Proteome of cultured human cells under mTOR inhibition with or without CK2 or ATR inhibitors (FAM134C set) (rows 1–221 of 443)

Cultured human cells were treated with vehicle (DMSO), with Torin, an ATP-competitive mTOR inhibitor that switches on autophagy, or with Torin plus an inhibitor of casein kinase 2 (SGC-CK2-1) or of the DNA-damage kinase ATR (VE-822). The experiment belongs to work on the FAM134 family of ER-phagy receptors, whose clustering and ubiquitination during autophagy depend on CK2 phosphorylation. Whole-cell proteomes were compared across the four conditions.

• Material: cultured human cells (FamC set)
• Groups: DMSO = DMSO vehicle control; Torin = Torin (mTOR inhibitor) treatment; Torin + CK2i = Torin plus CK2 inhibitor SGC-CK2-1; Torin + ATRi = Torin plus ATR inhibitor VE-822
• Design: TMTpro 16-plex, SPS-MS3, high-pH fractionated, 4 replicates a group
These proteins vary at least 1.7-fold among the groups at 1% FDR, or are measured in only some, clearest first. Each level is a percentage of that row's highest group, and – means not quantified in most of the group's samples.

| gene | protein | DMSO | Torin | Torin + CK2i | Torin + ATRi |
| --- | --- | --- | --- | --- | --- |
| GABARAPL2 | Gamma-aminobutyric acid receptor-associated protein-like 2 | 30 | 11 | 13 | 100 |
| MAP1LC3B | Microtubule-associated protein 1 light chain 3 beta | 29 | 13 | 14 | 100 |
| TMEM59 | Transmembrane protein 59 | 12 | 17 | 14 | 100 |
| IFNGR1 | Interferon gamma receptor 1 | 15 | 11 | 18 | 100 |
| SLAMF7 | SLAM family member 7 | 28 | 19 | 10 | 100 |
| NDFIP1 | NEDD4 family-interacting protein 1 | 14 | 14 | 14 | 100 |
| LAPTM4A | Lysosomal-associated transmembrane protein 4A | 21 | 19 | 16 | 100 |
| AEN | Apoptosis-enhancing nuclease | 100 | 34 | 15 | 36 |
| GABARAP | Gamma-aminobutyric acid receptor-associated protein | 32 | 14 | 18 | 100 |
| PDCD4 | Programmed cell death protein 4 | 23 | 83 | 100 | 67 |
| FDFT1 | Squalene synthase | 100 | 38 | 20 | 79 |
| SP140 | Nuclear body protein SP140 | 64 | 33 | 13 | 100 |
| SQSTM1 | Sequestosome-1 | 44 | 36 | 23 | 100 |
| GINM1 | Glycoprotein integral membrane protein 1 | 25 | 20 | 21 | 100 |
| TNFSF9 | Tumor necrosis factor ligand superfamily member 9 | 46 | 24 | 17 | 100 |
| ITM2B | Integral membrane protein 2B | 24 | 27 | 22 | 100 |
| PLEKHB2 | Pleckstrin homology domain-containing family B member 2 | 34 | 29 | 24 | 100 |
| NCOA4 | Nuclear receptor coactivator 4 | 27 | 23 | 22 | 100 |
| NBR1 | Next to BRCA1 gene 1 protein | 25 | 39 | 25 | 100 |
| HMGCR | 3-hydroxy-3-methylglutaryl-coenzyme A reductase | 100 | 30 | 24 | 80 |
| SEC14L1 | SEC14-like protein 1 | 84 | 54 | 24 | 100 |
| SYT11 | Synaptotagmin-11 | 29 | 27 | 21 | 100 |
| GULP1 | PTB domain-containing engulfment adapter protein 1 | 32 | 37 | 25 | 100 |
| CLEC2B | C-type lectin domain family 2 member B | 25 | 26 | 25 | 100 |
| VGF | Neurosecretory protein VGF | 32 | 35 | 21 | 100 |
| RNF149 | E3 ubiquitin-protein ligase RNF149 | 33 | 30 | 28 | 100 |
| SDCBP | Syntenin-1 | 29 | 35 | 37 | 100 |
| TAX1BP1 | Tax1-binding protein 1 | 48 | 35 | 28 | 100 |
| ZNF114 | Zinc finger protein 114 | 28 | 24 | 22 | 100 |
| TXNIP | Thioredoxin-interacting protein | 21 | 55 | 100 | 37 |
| FAR1 | Fatty acyl-CoA reductase 1 | 100 | 48 | 27 | 75 |
| NRSN2 | Neurensin-2 | 31 | 22 | 20 | 100 |
| ITM2C | Integral membrane protein 2C | 32 | 36 | 37 | 100 |
| HMOX1 | Heme oxygenase 1 | 57 | 34 | 35 | 100 |
| UGCG | Ceramide glucosyltransferase | 41 | 34 | 27 | 100 |
| FTL | Ferritin light chain | 32 | 40 | 54 | 100 |
| SLC30A3 | Probable proton-coupled zinc antiporter SLC30A3 | 29 | 35 | 35 | 100 |
| FTH1 | Ferritin heavy chain | 34 | 40 | 47 | 100 |
| TMEM248 | Transmembrane protein 248 | 47 | 36 | 34 | 100 |
| MFGE8 | Lactadherin | 41 | 37 | 39 | 100 |
| SLC38A2 | Sodium-coupled neutral amino acid symporter 2 | 42 | 44 | 39 | 100 |
| SLC7A2 | Cationic amino acid transporter 2 | 100 | 49 | 36 | 84 |
| SQLE | Squalene monooxygenase | 84 | 54 | 39 | 100 |
| IL7R | Interleukin-7 receptor subunit alpha | 50 | 50 | 37 | 100 |
| CD320 | CD320 antigen | 78 | 58 | 31 | 100 |
| LTBR | Tumor necrosis factor receptor superfamily member 3 | 60 | 47 | 37 | 100 |
| VOPP1 | WW domain binding protein VOPP1 | 55 | 37 | 33 | 100 |
| TGFBI | Transforming growth factor-beta-induced protein ig-h3 | 51 | 57 | 100 | 36 |
| APP | Amyloid-beta precursor protein | 40 | 44 | 41 | 100 |
| DNAJC15 | DnaJ homolog subfamily C member 15 | 100 | 37 | 39 | 32 |
| CCPG1 | Cell cycle progression protein 1 | 40 | 36 | 43 | 100 |
| PMEPA1 | Protein TMEPAI | 32 | 33 | 44 | 100 |
| TIMM17A | Mitochondrial import inner membrane translocase subunit Tim17-A | 100 | 44 | 38 | 44 |
| FADS2 | Acyl-CoA 6-desaturase | 100 | 46 | 36 | 55 |
| RIMKLB | Beta-citrylglutamate synthase B | 39 | 50 | 100 | 43 |
| GRN | Progranulin | 34 | 40 | 39 | 100 |
| REEP4 | Receptor expression-enhancing protein 4 | 100 | 60 | 42 | 91 |
| SPARC | SPARC | 100 | 59 | 35 | 44 |
| HLA-E | HLA class I histocompatibility antigen, alpha chain E | 95 | 55 | 39 | 100 |
| MSMO1 | Methylsterol monooxygenase 1 | 100 | 46 | 36 | 77 |
| CDC20 | Cell division cycle protein 20 homolog | 100 | 52 | 41 | 48 |
| COL4A1 | Collagen alpha-1(IV) chain | 34 | 46 | 100 | 41 |
| REEP3 | Receptor expression-enhancing protein 3 | 100 | 62 | 41 | 89 |
| MYO10 | Unconventional myosin-X | 100 | 53 | 98 | 32 |
| TMEM185B | Transmembrane protein 185B | 37 | 47 | 48 | 100 |
| TPP1 | Tripeptidyl-peptidase 1 | 40 | 48 | 47 | 100 |
| PSAP | Prosaposin | 35 | 35 | 36 | 100 |
| CCNB1 | G2/mitotic-specific cyclin-B1 | 100 | 52 | 42 | 60 |
| HMGA2 | High mobility group protein HMGI-C | 39 | 50 | 100 | 56 |
| JMY | Junction-mediating and -regulatory protein | 33 | 64 | 53 | 100 |
| IL6ST | Interleukin-6 receptor subunit beta | 54 | 44 | 42 | 100 |
| TMEM45A | Transmembrane protein 45A | 52 | 80 | 41 | 100 |
| PLK1 | Serine/threonine-protein kinase PLK1 | 100 | 57 | 47 | 64 |
| CENPE | Centromere-associated protein E | 100 | 51 | 49 | 60 |
| APLP2 | Amyloid beta precursor like protein 2 | 39 | 40 | 35 | 100 |
| MFAP3 | Microfibril-associated glycoprotein 3 | 46 | 39 | 39 | 100 |
| NID1 | Nidogen-1 | 54 | 30 | 35 | 100 |
| EFEMP1 | EGF-containing fibulin-like extracellular matrix protein 1 | 100 | 80 | 49 | 40 |
| ASPHD1 | Aspartate beta-hydroxylase domain-containing protein 1 | 100 | 48 | 30 | 45 |
| OPTN | Optineurin | 44 | 62 | 64 | 100 |
| CD63 | CD63 antigen | 42 | 51 | 38 | 100 |
| SC5D | Lathosterol oxidase | 100 | 52 | 41 | 92 |
| SMTN | Smoothelin | 100 | 49 | 46 | 50 |
| CDC42EP3 | Cdc42 effector protein 3 | 70 | 100 | 48 | 44 |
| SLC2A3 | Solute carrier family 2, facilitated glucose transporter member 3 | 50 | 47 | 42 | 100 |
| CGAS | Cyclic GMP-AMP synthase | 100 | 60 | 45 | 66 |
| LPIN1 | Phosphatidate phosphatase LPIN1 | 78 | 46 | 100 | 53 |
| DHCR24 | Delta(24)-sterol reductase | 92 | 49 | 47 | 100 |
| ANKRD52 | Serine/threonine-protein phosphatase 6 regulatory ankyrin repeat subunit C | 100 | 54 | 48 | 47 |
| NOPCHAP1 | NOP protein chaperone 1 | 100 | 50 | 40 | 42 |
| SERINC3 | Serine incorporator 3 | 48 | 56 | 51 | 100 |
| SERINC1 | Serine incorporator 1 | 45 | 49 | 42 | 100 |
| SLC4A2 | Anion exchange protein 2 | 58 | 43 | 44 | 100 |
| ERO1B | ERO1-like protein beta | 44 | 40 | 46 | 100 |
| MTMR4 | Phosphatidylinositol-3,5-bisphosphate 3-phosphatase MTMR4 | 57 | 46 | 49 | 100 |
| SPG21 | Maspardin | 54 | 52 | 56 | 100 |
| AFMID | Kynurenine formamidase | 41 | 73 | 100 | 68 |
| RETREG3 | Reticulophagy regulator 3 | 86 | 68 | 47 | 100 |
| GPRC5C | G-protein coupled receptor family C group 5 member C | 48 | 49 | 41 | 100 |
| CPA4 | Carboxypeptidase A4 | 100 | 86 | 49 | 54 |
| SAA1 | Serum amyloid A-1 protein | 43 | 90 | 41 | 100 |
| TSPAN3 | Tetraspanin-3 | 27 | 43 | 41 | 100 |
| LRP10 | Low-density lipoprotein receptor-related protein 10 | 49 | 48 | 49 | 100 |
| SCD | Stearoyl-CoA desaturase | 100 | 38 | 30 | 77 |
| RDH11 | Retinol dehydrogenase 11 | 100 | 53 | 47 | 79 |
| ATL2 | Atlastin-2 | 100 | 50 | 49 | 82 |
| ECE1 | Endothelin-converting enzyme 1 | 100 | 79 | 77 | 46 |
| WRN | Bifunctional 3'-5' exonuclease/ATP-dependent helicase WRN | 100 | 83 | 89 | 51 |
| CALCOCO2 | Calcium-binding and coiled-coil domain-containing protein 2 | 93 | 60 | 44 | 100 |
| PCDH1 | Protocadherin-1 | 39 | 63 | 100 | 59 |
| CLPTM1 | Putative lipid scramblase CLPTM1 | 100 | 53 | 49 | 65 |
| ANO10 | Anoctamin-10 | 100 | 42 | 52 | 74 |
| LRP12 | Low-density lipoprotein receptor-related protein 12 | 70 | 43 | 46 | 100 |
| LMTK2 | Serine/threonine-protein kinase LMTK2 | 59 | 48 | 100 | 57 |
| FLCN | Folliculin | 61 | 51 | 53 | 100 |
| ISG20 | Interferon-stimulated gene 20 kDa protein | 48 | 60 | 91 | 100 |
| SNAPC1 | snRNA-activating protein complex subunit 1 | 57 | 84 | 43 | 100 |
| ZFAND5 | AN1-type zinc finger protein 5 | 100 | 49 | 45 | 56 |
| EIF4EBP1 | Eukaryotic translation initiation factor 4E-binding protein 1 | 44 | 100 | 83 | 94 |
| TNFRSF10B | Tumor necrosis factor receptor superfamily member 10B | 53 | 37 | 38 | 100 |
| SLC6A15 | Sodium-dependent neutral amino acid transporter B(0)AT2 | 44 | 58 | 48 | 100 |
| KLHL5 | Kelch-like protein 5 | 50 | 100 | 85 | 97 |
| CYP51A1 | Lanosterol 14-alpha demethylase | 100 | 58 | 49 | 84 |
| CRIM1 | Cysteine-rich motor neuron 1 protein | 46 | 64 | 48 | 100 |
| SLC1A3 | Excitatory amino acid transporter 1 | 100 | 34 | 35 | 41 |
| RAB7A | Ras-related protein Rab-7a | 63 | 53 | 52 | 100 |
| RAB29 | Ras-related protein Rab-7L1 | 74 | 50 | 49 | 100 |
| TNIP1 | TNFAIP3-interacting protein 1 | 46 | 61 | 62 | 100 |
| MMP9 | Matrix metalloproteinase-9 | 38 | 57 | 100 | 85 |
| CCNF | Cyclin-F | 100 | 45 | 44 | 46 |
| EPG5 | Ectopic P granules protein 5 homolog | 50 | 54 | 51 | 100 |
| HDAC5 | Histone deacetylase 5 | 44 | 77 | 100 | 73 |
| HMGCS1 | Hydroxymethylglutaryl-CoA synthase, cytoplasmic | 100 | 52 | 43 | 49 |
| TMX2 | Thioredoxin-related transmembrane protein 2 | 100 | 60 | 43 | 85 |
| UHRF1 | E3 ubiquitin-protein ligase UHRF1 | 82 | 69 | 100 | 48 |
| MKLN1 | Muskelin | 100 | 58 | 60 | 54 |
| RAD54B | DNA repair and recombination protein RAD54B | 100 | 64 | 67 | 44 |
| UBE2S | Ubiquitin-conjugating enzyme E2 S | 100 | 48 | 44 | 46 |
| CCN2 | CCN family member 2 | 48 | 87 | 76 | 100 |
| SLC6A8 | Sodium- and chloride-dependent creatine transporter 1 | 69 | 53 | 43 | 100 |
| SKP2 | S-phase kinase-associated protein 2 | 100 | 73 | 73 | 48 |
| DNAJA1 | DnaJ homolog subfamily A member 1 | 100 | 59 | 53 | 59 |
| TEX2 | Testis-expressed protein 2 | 100 | 64 | 49 | 93 |
| CDC6 | Cell division control protein 6 homolog | 100 | 54 | 48 | 38 |
| TFPI | Tissue factor pathway inhibitor | 100 | 70 | 46 | 89 |
| SLC20A1 | Sodium-dependent phosphate transporter 1 | 60 | 48 | 59 | 100 |
| ZNF593 | Zinc finger protein 593 | 100 | 63 | 49 | 64 |
| SEMA7A | Semaphorin-7A | 100 | 70 | 81 | 48 |
| LGALS8 | Galectin-8 | 70 | 49 | 50 | 100 |
| COQ8A | Atypical kinase COQ8A, mitochondrial | 49 | 96 | 100 | 95 |
| TNS1 | Tensin-1 | 100 | 69 | 67 | 52 |
| FEM1B | Protein fem-1 homolog B | 100 | 73 | 52 | 62 |
| GNL3L | Guanine nucleotide-binding protein-like 3-like protein | 100 | 59 | 55 | 56 |
| CTSB | Cathepsin B | 49 | 58 | 62 | 100 |
| ZFYVE1 | Zinc finger FYVE domain-containing protein 1 | 54 | 59 | 68 | 100 |
| GPAT3 | Glycerol-3-phosphate acyltransferase 3 | 100 | 55 | 55 | 76 |
| PLEKHM1 | Pleckstrin homology domain-containing family M member 1 | 62 | 52 | 56 | 100 |
| GNPTG | N-acetylglucosamine-1-phosphotransferase subunit gamma | 50 | 55 | 67 | 100 |
| IFIT2 | Interferon-induced protein with tetratricopeptide repeats 2 | 31 | 49 | 100 | 64 |
| RMI2 | RecQ-mediated genome instability protein 2 | 44 | 79 | 100 | 85 |
| CALCOCO1 | Calcium-binding and coiled-coil domain-containing protein 1 | 52 | 88 | 61 | 100 |
| CCND2 | G1/S-specific cyclin-D2 | 100 | 57 | 74 | 51 |
| HECA | Headcase protein homolog | 51 | 83 | 100 | 88 |
| CLN3 | Battenin | 55 | 50 | 47 | 100 |
| ESM1 | Endothelial cell-specific molecule 1 | 41 | 52 | 70 | 100 |
| CTSL | Procathepsin L | 63 | 61 | 52 | 100 |
| OBI1 | ORC ubiquitin ligase 1 | 100 | 54 | 57 | 52 |
| TIMM8B | Mitochondrial import inner membrane translocase subunit Tim8 B | 100 | 48 | 39 | 38 |
| ABCD4 | Lysosomal cobalamin transporter ABCD4 | 63 | 55 | 50 | 100 |
| ARG2 | Arginase-2, mitochondrial | 78 | 60 | 100 | 50 |
| RNF145 | RING finger protein 145 | 75 | 54 | 43 | 100 |
| SELENOS | Selenoprotein S | 100 | 63 | 51 | 78 |
| ANKRD1 | Ankyrin repeat domain-containing protein 1 | 46 | 56 | 54 | 100 |
| BHLHE40 | Class E basic helix-loop-helix protein 40 | 56 | 49 | 100 | 81 |
| LDLR | Low-density lipoprotein receptor | 100 | 59 | 50 | 90 |
| TACC1 | Transforming acidic coiled-coil-containing protein 1 | 100 | 56 | 60 | 88 |
| GJC1 | Gap junction gamma-1 protein | 73 | 52 | 51 | 100 |
| KIF20B | Kinesin-like protein KIF20B | 100 | 58 | 57 | 55 |
| ACVR2A | Activin receptor type-2A | 54 | 49 | 56 | 100 |
| RAB9A | Ras-related protein Rab-9A | 67 | 62 | 52 | 100 |
| ALAS1 | 5-aminolevulinate synthase, non-specific, mitochondrial | 100 | 58 | 53 | 70 |
| DNAJB14 | DnaJ homolog subfamily B member 14 | 100 | 53 | 52 | 82 |
| JDP2 | Jun dimerization protein 2 | 98 | 64 | 100 | 42 |
| ANTXR2 | Anthrax toxin receptor 2 | 67 | 49 | 52 | 100 |
| ATG2A | Autophagy-related protein 2 homolog A | 64 | 58 | 51 | 100 |
| RB1CC1 | RB1-inducible coiled-coil protein 1 | 63 | 57 | 67 | 100 |
| ITGA2 | Integrin alpha-2 | 49 | 67 | 100 | 73 |
| CAVIN2 | Caveolae-associated protein 2 | 55 | 100 | 54 | 51 |
| DNAJB5 | DnaJ homolog subfamily B member 5 | 100 | 70 | 55 | 57 |
| TRIML2 | Probable E3 ubiquitin-protein ligase TRIML2 | 48 | 55 | 57 | 100 |
| TOM1 | Target of Myb1 membrane trafficking protein | 54 | 65 | 68 | 100 |
| TTN | Titin | 42 | 52 | 85 | 100 |
| MAFG | Transcription factor MafG | 65 | 60 | 54 | 100 |
| BACC1 | BPTF-associated chromatin complex component 1 | 50 | 66 | 100 | 59 |
| ERN1 | Serine/threonine-protein kinase/endoribonuclease IRE1 | 82 | 56 | 50 | 100 |
| ITGB3 | Integrin beta-3 | 32 | 33 | 100 | 39 |
| F3 | Tissue factor | 100 | 83 | 50 | 66 |
| SLC43A2 | Large neutral amino acids transporter small subunit 4 | 63 | 50 | 65 | 100 |
| SLC43A1 | Large neutral amino acids transporter small subunit 3 | 47 | 65 | 81 | 100 |
| ETV4 | ETS translocation variant 4 | 50 | 69 | 97 | 100 |
| ANLN | Anillin | 100 | 61 | 54 | 51 |
| IPPK | Inositol-pentakisphosphate 2-kinase | 100 | 54 | 51 | 53 |
| ERBIN | Erbin | 79 | 100 | 68 | 57 |
| LAMB3 | Laminin subunit beta-3 | 100 | 79 | 55 | 91 |
| DYSF | Dysferlin | 51 | 76 | 65 | 100 |
| NPC2 | NPC intracellular cholesterol transporter 2 | 57 | 60 | 52 | 100 |
| DMTN | Dematin | 52 | 71 | 100 | 73 |
| CHST4 | Carbohydrate sulfotransferase 4 | 100 | 58 | 57 | 43 |
| TSPAN4 | Tetraspanin-4 | 56 | 71 | 49 | 100 |
| ICOSLG | ICOS ligand | 57 | 60 | 48 | 100 |
| NPC1 | NPC intracellular cholesterol transporter 1 | 57 | 59 | 57 | 100 |
| AUP1 | Lipid droplet-regulating VLDL assembly factor AUP1 | 100 | 61 | 54 | 81 |
| FAM111B | Serine protease FAM111B | 75 | 66 | 100 | 56 |
| AJUBA | LIM domain-containing protein ajuba | 100 | 78 | 52 | 97 |
| UBE2J2 | Ubiquitin-conjugating enzyme E2 J2 | 100 | 54 | 49 | 62 |
| CEBPB | CCAAT/enhancer-binding protein beta | 59 | 44 | 69 | 100 |
| EID2 | EP300-interacting inhibitor of differentiation 2 | 100 | 63 | 53 | 48 |
| TPBG | Trophoblast glycoprotein | 67 | 51 | 55 | 100 |
| NUCKS1 | Nuclear ubiquitous casein and cyclin-dependent kinase substrate 1 | 42 | 52 | 100 | 50 |
| WDR45 | WD repeat domain phosphoinositide-interacting protein 4 | 54 | 73 | 93 | 100 |
| REPS2 | RalBP1-associated Eps domain-containing protein 2 | 40 | 85 | 75 | 100 |

Autophagy receptors and ATG8-family proteins (SQSTM1, NBR1, TAX1BP1, NCOA4, MAP1LC3B, GABARAP, GABARAPL2) are highest when the ATR inhibitor is added and, except for NBR1, lower with Torin alone than with DMSO, which fits ATR inhibition blocking autophagic turnover that Torin otherwise accelerates. Sterol synthesis enzymes HMGCR and FDFT1 are highest in vehicle-treated cells and fall under Torin, consistent with mTORC1 support of SREBP-driven cholesterol synthesis. The cell line is not named.